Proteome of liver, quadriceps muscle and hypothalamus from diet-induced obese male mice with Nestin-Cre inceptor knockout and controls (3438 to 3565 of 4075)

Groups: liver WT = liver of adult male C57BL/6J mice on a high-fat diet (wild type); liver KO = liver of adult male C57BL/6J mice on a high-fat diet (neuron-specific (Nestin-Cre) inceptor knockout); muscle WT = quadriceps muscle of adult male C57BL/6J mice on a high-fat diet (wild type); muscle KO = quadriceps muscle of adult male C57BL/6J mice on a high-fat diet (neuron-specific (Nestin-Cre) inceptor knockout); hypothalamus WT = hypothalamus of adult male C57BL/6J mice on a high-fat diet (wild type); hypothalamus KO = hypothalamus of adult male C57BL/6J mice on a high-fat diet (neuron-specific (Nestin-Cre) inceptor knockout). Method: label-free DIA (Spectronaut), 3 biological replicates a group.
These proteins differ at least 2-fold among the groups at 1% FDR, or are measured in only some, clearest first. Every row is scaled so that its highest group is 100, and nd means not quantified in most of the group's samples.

- Glutamine--fructose-6-phosphate aminotransferase [isomerizing] 1 (Gfpt1) — liver WT = 90, liver KO = 100, muscle WT = 42, muscle KO = 31, hypothalamus WT = 51, hypothalamus KO = 43
- Ubiquitin-associated protein 2 (Ubap2) — liver WT = 39, liver KO = 38, muscle WT = 96, muscle KO = 100, hypothalamus WT = 67, hypothalamus KO = 67
- Transmembrane protein 160 (Tmem160) — liver WT = 43, liver KO = 37, muscle WT = 92, muscle KO = 100, hypothalamus WT = 42, hypothalamus KO = 49
- Mitofusin-2 (Mfn2) — liver WT = 59, liver KO = 68, muscle WT = 64, muscle KO = 43, hypothalamus WT = 100, hypothalamus KO = 90
- Serine/threonine-protein kinase WNK1 (Wnk1) — liver WT = 31, liver KO = 35, muscle WT = 60, muscle KO = 100, hypothalamus WT = 75, hypothalamus KO = 72
- Large ribosomal subunit protein uL1m (Mrpl1) — liver WT = 99, liver KO = 89, muscle WT = 100, muscle KO = 90, hypothalamus WT = 48, hypothalamus KO = 40
- Signal transducing adapter molecule 2 (Stam2) — liver WT = 50, liver KO = 74, muscle WT = 44, muscle KO = 55, hypothalamus WT = 93, hypothalamus KO = 100
- N-alpha-acetyltransferase 38, NatC auxiliary subunit (Naa38) — liver WT = 65, liver KO = 100, muscle WT = 29, muscle KO = 30, hypothalamus WT = 69, hypothalamus KO = 52
- Histone-arginine methyltransferase CARM1 (Carm1) — liver WT = 49, liver KO = 37, muscle WT = 100, muscle KO = 81, hypothalamus WT = 63, hypothalamus KO = 62
- GPI-anchor transamidase (Pigk) — liver WT = 59, liver KO = 34, muscle WT = 67, muscle KO = 62, hypothalamus WT = 97, hypothalamus KO = 100
- Cell surface glycoprotein MUC18 (Mcam) — liver WT = 40, liver KO = 37, muscle WT = 100, muscle KO = 80, hypothalamus WT = 54, hypothalamus KO = 58
- tRNA-dihydrouridine(20) synthase [NAD(P)+]-like (Dus2) — liver WT = 71, liver KO = 100, muscle WT = nd, muscle KO = 68, hypothalamus WT = 44, hypothalamus KO = 29
- N6-Methyl-AMP deaminase (Mapda) — liver WT = 40, liver KO = 42, muscle WT = 90, muscle KO = 100, hypothalamus WT = 45, hypothalamus KO = 46
- Inosine triphosphate pyrophosphatase (Itpa) — liver WT = 54, liver KO = 37, muscle WT = 94, muscle KO = 58, hypothalamus WT = 100, hypothalamus KO = 76
- Acyl-CoA:lysophosphatidylglycerol acyltransferase 1 (Lpgat1) — liver WT = 91, liver KO = 100, muscle WT = 35, muscle KO = 41, hypothalamus WT = 70, hypothalamus KO = 71
- SEC23-interacting protein (Sec23ip) — liver WT = 73, liver KO = 83, muscle WT = 100, muscle KO = 84, hypothalamus WT = 54, hypothalamus KO = 46
- Bystin (Bysl) — liver WT = 95, liver KO = 100, muscle WT = nd, muscle KO = nd, hypothalamus WT = 46, hypothalamus KO = 43
- WASH complex subunit 1 (Washc1) — liver WT = 42, liver KO = 37, muscle WT = nd, muscle KO = nd, hypothalamus WT = 100, hypothalamus KO = 79
- BOS complex subunit NCLN (Ncln) — liver WT = 100, liver KO = 73, muscle WT = 47, muscle KO = 63, hypothalamus WT = 41, hypothalamus KO = 43
- Alanyl-tRNA editing protein Aarsd1 (Aarsd1) — liver WT = 49, liver KO = 45, muscle WT = 90, muscle KO = 100, hypothalamus WT = 55, hypothalamus KO = 58
- Ectopic P granules protein 5 homolog (Epg5) — liver WT = 29, liver KO = 35, muscle WT = nd, muscle KO = nd, hypothalamus WT = 85, hypothalamus KO = 100
- Protein phosphatase 1 regulatory subunit 12A (Ppp1r12a) — liver WT = 45, liver KO = 53, muscle WT = 39, muscle KO = 50, hypothalamus WT = 100, hypothalamus KO = 89
- E3 ubiquitin-protein ligase UBR3 (Ubr3) — liver WT = 34, liver KO = 37, muscle WT = 100, muscle KO = 74, hypothalamus WT = 36, hypothalamus KO = 40
- Serine/threonine-protein kinase LMTK2 (Lmtk2) — liver WT = 38, liver KO = 48, muscle WT = 100, muscle KO = 94, hypothalamus WT = 95, hypothalamus KO = 72
- Pleckstrin homology domain-containing family A member 6 (Plekha6) — liver WT = 38, liver KO = 36, muscle WT = nd, muscle KO = nd, hypothalamus WT = 100, hypothalamus KO = 88
- Prelamin-A/C (Lmna) — liver WT = 45, liver KO = 43, muscle WT = 89, muscle KO = 100, hypothalamus WT = 51, hypothalamus KO = 57
- Ubiquitin-like modifier-activating enzyme 6 (Uba6) — liver WT = 57, liver KO = 56, muscle WT = 49, muscle KO = 54, hypothalamus WT = 100, hypothalamus KO = 99
- Protein CDV3 (Cdv3) — liver WT = 49, liver KO = 32, muscle WT = 38, muscle KO = 38, hypothalamus WT = 81, hypothalamus KO = 100
- Transcription factor BTF3 homolog 4 (Btf3l4) — liver WT = 89, liver KO = 100, muscle WT = 46, muscle KO = 45, hypothalamus WT = 81, hypothalamus KO = 71
- U2 snRNP-associated SURP motif-containing protein (U2surp) — liver WT = 81, liver KO = 100, muscle WT = 59, muscle KO = 28, hypothalamus WT = 62, hypothalamus KO = 60
- Cytochrome P450 2C29 (Cyp2c29) — liver WT = 100, liver KO = 34, muscle WT = nd, muscle KO = nd, hypothalamus WT = nd, hypothalamus KO = nd
- BAR/IMD domain-containing adapter protein 2-like 1 (Baiap2l1) — liver WT = 100, liver KO = 30, muscle WT = nd, muscle KO = nd, hypothalamus WT = nd, hypothalamus KO = nd
- Isoform of Q99PI5, Phosphatidate phosphatase (Lpin2) — liver WT = 100, liver KO = 76, muscle WT = nd, muscle KO = nd, hypothalamus WT = 36, hypothalamus KO = 31
- Adenylate cyclase type 5 (Adcy5) — liver WT = 32, liver KO = nd, muscle WT = nd, muscle KO = nd, hypothalamus WT = 77, hypothalamus KO = 100
- Protein transport protein Sec16A (Sec16a) — liver WT = 99, liver KO = 100, muscle WT = 49, muscle KO = 63, hypothalamus WT = 54, hypothalamus KO = 51
- Heterogeneous nuclear ribonucleoprotein U (Hnrnpu) — liver WT = 100, liver KO = 92, muscle WT = 46, muscle KO = 36, hypothalamus WT = 86, hypothalamus KO = 92
- Torsin-1A (Tor1a) — liver WT = 85, liver KO = 100, muscle WT = nd, muscle KO = nd, hypothalamus WT = 39, hypothalamus KO = 36
- Sialidase-1 (Neu1) — liver WT = 100, liver KO = 97, muscle WT = 80, muscle KO = nd, hypothalamus WT = 34, hypothalamus KO = 28
- Cytochrome P450 2J5 (Cyp2j5) — liver WT = 100, liver KO = 61, muscle WT = nd, muscle KO = nd, hypothalamus WT = 41, hypothalamus KO = 38
- Sorting nexin-5 (Snx5) — liver WT = 100, liver KO = 68, muscle WT = 41, muscle KO = 41, hypothalamus WT = 78, hypothalamus KO = 81
- NEDD8 ultimate buster 1 (Nub1) — liver WT = 91, liver KO = 99, muscle WT = 92, muscle KO = 100, hypothalamus WT = 46, hypothalamus KO = 45
- ELAV-like protein 1 (Elavl1) — liver WT = 76, liver KO = 91, muscle WT = 52, muscle KO = 49, hypothalamus WT = 100, hypothalamus KO = 92
- DnaJ homolog subfamily A member 3, mitochondrial (Dnaja3) — liver WT = 75, liver KO = 73, muscle WT = 91, muscle KO = 100, hypothalamus WT = 52, hypothalamus KO = 39
- Bis(5'-adenosyl)-triphosphatase (Fhit) — liver WT = 68, liver KO = 100, muscle WT = nd, muscle KO = nd, hypothalamus WT = 43, hypothalamus KO = 42
- Transmembrane emp24 domain-containing protein 4 (Tmed4) — liver WT = 100, liver KO = 76, muscle WT = 37, muscle KO = 40, hypothalamus WT = 45, hypothalamus KO = 43
- Phospholipase D1 (Pld1) — liver WT = 39, liver KO = 29, muscle WT = nd, muscle KO = nd, hypothalamus WT = 100, hypothalamus KO = 99
- Sorting nexin-6 (Snx6) — liver WT = 57, liver KO = 37, muscle WT = nd, muscle KO = nd, hypothalamus WT = 90, hypothalamus KO = 100
- Zinc finger protein 148 (Znf148) — liver WT = 84, liver KO = 100, muscle WT = nd, muscle KO = 33, hypothalamus WT = 51, hypothalamus KO = 55
- Glutathione S-transferase A2 (Gsta2) — liver WT = 35, liver KO = 100, muscle WT = nd, muscle KO = nd, hypothalamus WT = nd, hypothalamus KO = nd
- E3 ubiquitin-protein ligase HECTD3 (Hectd3) — liver WT = 57, liver KO = 29, muscle WT = nd, muscle KO = nd, hypothalamus WT = 100, hypothalamus KO = 97
- Ataxin-3 (Atxn3) — liver WT = 41, liver KO = 31, muscle WT = nd, muscle KO = nd, hypothalamus WT = 89, hypothalamus KO = 100
- E3 ubiquitin-protein ligase NEDD4 (Nedd4) — liver WT = 52, liver KO = 50, muscle WT = 93, muscle KO = 100, hypothalamus WT = 68, hypothalamus KO = 64
- Glutathione S-transferase P 1 (Gstp1) — liver WT = 81, liver KO = 100, muscle WT = 73, muscle KO = 68, hypothalamus WT = 43, hypothalamus KO = 45
- Unconventional myosin-XVIIIa (Myo18a) — liver WT = 46, liver KO = 45, muscle WT = 77, muscle KO = 87, hypothalamus WT = 96, hypothalamus KO = 100
- Isoform of Q64105, Sepiapterin reductase (Spr) — liver WT = 100, liver KO = 85, muscle WT = 78, muscle KO = 79, hypothalamus WT = 46, hypothalamus KO = 50
- Cleavage and polyadenylation specificity factor subunit 1 (Cpsf1) — liver WT = 91, liver KO = 100, muscle WT = 49, muscle KO = 35, hypothalamus WT = 43, hypothalamus KO = 38
- Vacuolar protein-sorting-associated protein 36 (Vps36) — liver WT = 83, liver KO = 69, muscle WT = 100, muscle KO = 91, hypothalamus WT = 43, hypothalamus KO = 44
- Isoform of Q99JV5, StAR-related lipid transfer protein 4 (Stard4) — liver WT = 100, liver KO = 35, muscle WT = nd, muscle KO = nd, hypothalamus WT = nd, hypothalamus KO = nd
- Phosphopantothenoylcysteine decarboxylase (Ppcdc) — liver WT = 31, liver KO = 34, muscle WT = nd, muscle KO = nd, hypothalamus WT = 100, hypothalamus KO = 76
- Aspartate--tRNA ligase, mitochondrial (Dars2) — liver WT = 46, liver KO = 57, muscle WT = 100, muscle KO = 90, hypothalamus WT = 49, hypothalamus KO = 47
- SUMO-conjugating enzyme UBC9 (Ube2i) — liver WT = 47, liver KO = 45, muscle WT = 45, muscle KO = 48, hypothalamus WT = 100, hypothalamus KO = 92
- Golgi reassembly-stacking protein 2 (Gorasp2) — liver WT = 100, liver KO = 89, muscle WT = 43, muscle KO = 47, hypothalamus WT = 57, hypothalamus KO = 50
- von Willebrand factor A domain-containing protein 5B1 (Vwa5b1) — liver WT = nd, liver KO = 30, muscle WT = nd, muscle KO = nd, hypothalamus WT = 100, hypothalamus KO = 88
- Eukaryotic translation initiation factor 5A-1 (Eif5a) — liver WT = 52, liver KO = 53, muscle WT = 98, muscle KO = 100, hypothalamus WT = 43, hypothalamus KO = 37
- Extended synaptotagmin-2 (Esyt2) — liver WT = 80, liver KO = 72, muscle WT = 96, muscle KO = 100, hypothalamus WT = 45, hypothalamus KO = 57
- Cytidine deaminase (Cda) — liver WT = 30, liver KO = 23, muscle WT = nd, muscle KO = nd, hypothalamus WT = 100, hypothalamus KO = 80
- Structural maintenance of chromosomes protein 1A (Smc1a) — liver WT = 100, liver KO = 97, muscle WT = 44, muscle KO = 49, hypothalamus WT = 83, hypothalamus KO = 80
- Histone H2A.Z (H2az1/H2az2) — liver WT = 88, liver KO = 100, muscle WT = 96, muscle KO = 60, hypothalamus WT = 47, hypothalamus KO = 29
- Serine protease HTRA2, mitochondrial (Htra2) — liver WT = 51, liver KO = 44, muscle WT = 100, muscle KO = 81, hypothalamus WT = 57, hypothalamus KO = 57
- Phosphatidylinositol 4-kinase beta (Pi4kb) — liver WT = 71, liver KO = 100, muscle WT = 48, muscle KO = 42, hypothalamus WT = 95, hypothalamus KO = 88
- Cell growth-regulating nucleolar protein (Lyar) — liver WT = 100, liver KO = 88, muscle WT = nd, muscle KO = nd, hypothalamus WT = 35, hypothalamus KO = 31
- Indoleamine 2,3-dioxygenase 2 (Ido2) — liver WT = 100, liver KO = 43, muscle WT = nd, muscle KO = nd, hypothalamus WT = nd, hypothalamus KO = nd
- 1,5-anhydro-D-fructose reductase (Akr1e2) — liver WT = 57, liver KO = 71, muscle WT = 86, muscle KO = 100, hypothalamus WT = 37, hypothalamus KO = 36
- Transmembrane protein 201 (Tmem201) — liver WT = 48, liver KO = 31, muscle WT = 95, muscle KO = 100, hypothalamus WT = 54, hypothalamus KO = 54
- Isoform of Q99KK2, CMP-N-acetylneuraminic acid synthase (Cmas) — liver WT = 72, liver KO = 74, muscle WT = 46, muscle KO = 49, hypothalamus WT = 98, hypothalamus KO = 100
- Cold shock domain-containing protein E1 (Csde1) — liver WT = 70, liver KO = 62, muscle WT = 48, muscle KO = 38, hypothalamus WT = 86, hypothalamus KO = 100
- 10 kDa heat shock protein, mitochondrial (Hspe1) — liver WT = 100, liver KO = 78, muscle WT = 45, muscle KO = 45, hypothalamus WT = 95, hypothalamus KO = 82
- G-patch domain and KOW motifs-containing protein (Gpkow) — liver WT = 100, liver KO = 90, muscle WT = nd, muscle KO = nd, hypothalamus WT = 40, hypothalamus KO = 30
- AN1-type zinc finger protein 1 (Zfand1) — liver WT = 87, liver KO = 100, muscle WT = 84, muscle KO = nd, hypothalamus WT = 34, hypothalamus KO = 37
- Calpain-7 (Capn7) — liver WT = 69, liver KO = 82, muscle WT = 99, muscle KO = 100, hypothalamus WT = 43, hypothalamus KO = 39
- Isoform of Q91VR2, ATP synthase subunit gamma (Atp5c1) — liver WT = 58, liver KO = 48, muscle WT = 89, muscle KO = 100, hypothalamus WT = 41, hypothalamus KO = 41
- NudC domain-containing protein 2 (Nudcd2) — liver WT = 62, liver KO = 38, muscle WT = 37, muscle KO = 34, hypothalamus WT = 85, hypothalamus KO = 100
- Sphingosine kinase 2 (Sphk2) — liver WT = 84, liver KO = 100, muscle WT = 58, muscle KO = 33, hypothalamus WT = 46, hypothalamus KO = 35
- Nucleoprotein TPR (Tpr) — liver WT = 81, liver KO = 73, muscle WT = 52, muscle KO = 43, hypothalamus WT = 100, hypothalamus KO = 94
- Isoform of Q9Z2W8, Glutamate receptor (Gria4) — liver WT = 31, liver KO = nd, muscle WT = nd, muscle KO = nd, hypothalamus WT = 100, hypothalamus KO = 92
- Apolipoprotein A-I (Apoa1) — liver WT = 100, liver KO = 80, muscle WT = 43, muscle KO = 52, hypothalamus WT = 52, hypothalamus KO = 35
- Starch-binding domain-containing protein 1 (Stbd1) — liver WT = 100, liver KO = 68, muscle WT = 57, muscle KO = 58, hypothalamus WT = nd, hypothalamus KO = 37
- ATP-dependent RNA helicase DHX29 (Dhx29) — liver WT = 98, liver KO = 100, muscle WT = 49, muscle KO = 46, hypothalamus WT = 41, hypothalamus KO = 31
- Cytohesin-2 (Cyth2) — liver WT = 40, liver KO = nd, muscle WT = nd, muscle KO = nd, hypothalamus WT = 100, hypothalamus KO = 98
- Isoform of Q62203, Splicing factor 3A subunit 2 (Sf3a2) — liver WT = 100, liver KO = 98, muscle WT = 43, muscle KO = 45, hypothalamus WT = 78, hypothalamus KO = 81
- Ras-related protein Rab-21 (Rab21) — liver WT = 50, liver KO = 46, muscle WT = 83, muscle KO = 88, hypothalamus WT = 98, hypothalamus KO = 100
- Isoform of Q8BK30, Complex I-9kD (Ndufv3) — liver WT = 79, liver KO = 89, muscle WT = 41, muscle KO = 31, hypothalamus WT = 100, hypothalamus KO = 93
- Multiple PDZ domain protein (Mpdz) — liver WT = 45, liver KO = 40, muscle WT = 40, muscle KO = nd, hypothalamus WT = 100, hypothalamus KO = 95
- NADH dehydrogenase [ubiquinone] 1 alpha subcomplex assembly factor 4 (Ndufaf4) — liver WT = 48, liver KO = 55, muscle WT = 87, muscle KO = 100, hypothalamus WT = 49, hypothalamus KO = 53
- Dipeptidase 1 (Dpep1) — liver WT = 36, liver KO = 34, muscle WT = 87, muscle KO = 100, hypothalamus WT = nd, hypothalamus KO = nd
- WD repeat domain phosphoinositide-interacting protein 4 (Wdr45) — liver WT = 46, liver KO = 62, muscle WT = 99, muscle KO = 100, hypothalamus WT = 35, hypothalamus KO = 31
- Cdc42 effector protein 1 (Cdc42ep1) — liver WT = 60, liver KO = 60, muscle WT = 46, muscle KO = 36, hypothalamus WT = 79, hypothalamus KO = 100
- Calumenin (Calu) — liver WT = 58, liver KO = 64, muscle WT = 100, muscle KO = 87, hypothalamus WT = 41, hypothalamus KO = 48
- Translin-associated protein X (Tsnax) — liver WT = 45, liver KO = 52, muscle WT = 58, muscle KO = 55, hypothalamus WT = 100, hypothalamus KO = 98
- Small ribosomal subunit protein eS8 (Rps8) — liver WT = 100, liver KO = 88, muscle WT = 40, muscle KO = 48, hypothalamus WT = 70, hypothalamus KO = 49
- Insulin-like growth factor-binding protein 5 (Igfbp5) — liver WT = nd, liver KO = nd, muscle WT = 100, muscle KO = 47, hypothalamus WT = 29, hypothalamus KO = 18
- E3 ubiquitin-protein ligase RNF31 (Rnf31) — liver WT = 41, liver KO = 35, muscle WT = nd, muscle KO = nd, hypothalamus WT = 100, hypothalamus KO = 95
- 45 kDa calcium-binding protein (Sdf4) — liver WT = 48, liver KO = 37, muscle WT = nd, muscle KO = nd, hypothalamus WT = 100, hypothalamus KO = 96
- ADP-ribosylation factor-binding protein GGA1 (Gga1) — liver WT = 47, liver KO = 53, muscle WT = 75, muscle KO = 57, hypothalamus WT = 100, hypothalamus KO = 94
- Alpha-N-acetylgalactosaminidase (Naga) — liver WT = 100, liver KO = 86, muscle WT = 38, muscle KO = 55, hypothalamus WT = 46, hypothalamus KO = 45
- SWI/SNF complex subunit SMARCC2 (Smarcc2) — liver WT = 54, liver KO = 58, muscle WT = 42, muscle KO = 43, hypothalamus WT = 98, hypothalamus KO = 100
- Tubulin-specific chaperone D (Tbcd) — liver WT = 46, liver KO = 51, muscle WT = 57, muscle KO = 70, hypothalamus WT = 100, hypothalamus KO = 97
- Large ribosomal subunit protein uL24m (Mrpl24) — liver WT = 79, liver KO = 85, muscle WT = 99, muscle KO = 100, hypothalamus WT = 47, hypothalamus KO = 43
- 3'-5' RNA helicase YTHDC2 (Ythdc2) — liver WT = 42, liver KO = 47, muscle WT = nd, muscle KO = nd, hypothalamus WT = 96, hypothalamus KO = 100
- E3 ubiquitin-protein ligase RNF126 (Rnf126) — liver WT = 40, liver KO = 32, muscle WT = 59, muscle KO = 75, hypothalamus WT = 89, hypothalamus KO = 100
- Small ribosomal subunit protein uS2m (Mrps2) — liver WT = 91, liver KO = 85, muscle WT = 100, muscle KO = 92, hypothalamus WT = 41, hypothalamus KO = 52
- DnaJ homolog subfamily C member 16 (Dnajc16) — liver WT = 38, liver KO = 47, muscle WT = 100, muscle KO = 82, hypothalamus WT = 49, hypothalamus KO = 49
- BAG family molecular chaperone regulator 2 (Bag2) — liver WT = nd, liver KO = nd, muscle WT = 45, muscle KO = 100, hypothalamus WT = 55, hypothalamus KO = 46
- 60 kDa heat shock protein, mitochondrial (Hspd1) — liver WT = 100, liver KO = 81, muscle WT = 55, muscle KO = 42, hypothalamus WT = 77, hypothalamus KO = 77
- NHL repeat-containing protein 2 (Nhlrc2) — liver WT = 76, liver KO = 88, muscle WT = 100, muscle KO = 81, hypothalamus WT = 44, hypothalamus KO = 41
- Guanylate cyclase soluble subunit alpha-1 (Gucy1a1) — liver WT = 39, liver KO = 47, muscle WT = nd, muscle KO = nd, hypothalamus WT = 100, hypothalamus KO = 96
- Perilipin-3 (Plin3) — liver WT = 100, liver KO = 91, muscle WT = 35, muscle KO = 40, hypothalamus WT = 61, hypothalamus KO = 64
- SERPINE1 mRNA-binding protein 1 (Serbp1) — liver WT = 100, liver KO = 81, muscle WT = 64, muscle KO = 80, hypothalamus WT = 42, hypothalamus KO = 49
- Lipid droplet-associated hydrolase (Ldah) — liver WT = 100, liver KO = 98, muscle WT = nd, muscle KO = nd, hypothalamus WT = 47, hypothalamus KO = 45
- Pre-mRNA-splicing factor RBM22 (Rbm22) — liver WT = 100, liver KO = 54, muscle WT = 40, muscle KO = 39, hypothalamus WT = 57, hypothalamus KO = 64
- Dihydropteridine reductase (Qdpr) — liver WT = 95, liver KO = 100, muscle WT = 51, muscle KO = 47, hypothalamus WT = 68, hypothalamus KO = 76
- NEDD4-binding protein 2-like 1 (N4bp2l1) — liver WT = 94, liver KO = 100, muscle WT = nd, muscle KO = nd, hypothalamus WT = 35, hypothalamus KO = 35
- Trafficking protein particle complex subunit 1 (Trappc1) — liver WT = 37, liver KO = 49, muscle WT = 66, muscle KO = 89, hypothalamus WT = 89, hypothalamus KO = 100
- Mitochondrial Rho GTPase 2 (Rhot2) — liver WT = 60, liver KO = 93, muscle WT = 100, muscle KO = 94, hypothalamus WT = 42, hypothalamus KO = 42
- Ephexin-1 (Ngef) — liver WT = 39, liver KO = 46, muscle WT = nd, muscle KO = nd, hypothalamus WT = 87, hypothalamus KO = 100
- Ran-binding protein 10 (Ranbp10) — liver WT = 100, liver KO = 86, muscle WT = 63, muscle KO = 33, hypothalamus WT = 50, hypothalamus KO = 50
- Vacuolar ATPase assembly protein VMA22 (Vma22) — liver WT = 37, liver KO = 51, muscle WT = nd, muscle KO = nd, hypothalamus WT = 96, hypothalamus KO = 100
- Isoform of O70493, PX domain-containing protein (Snx12) — liver WT = 39, liver KO = 61, muscle WT = 59, muscle KO = 56, hypothalamus WT = 100, hypothalamus KO = 93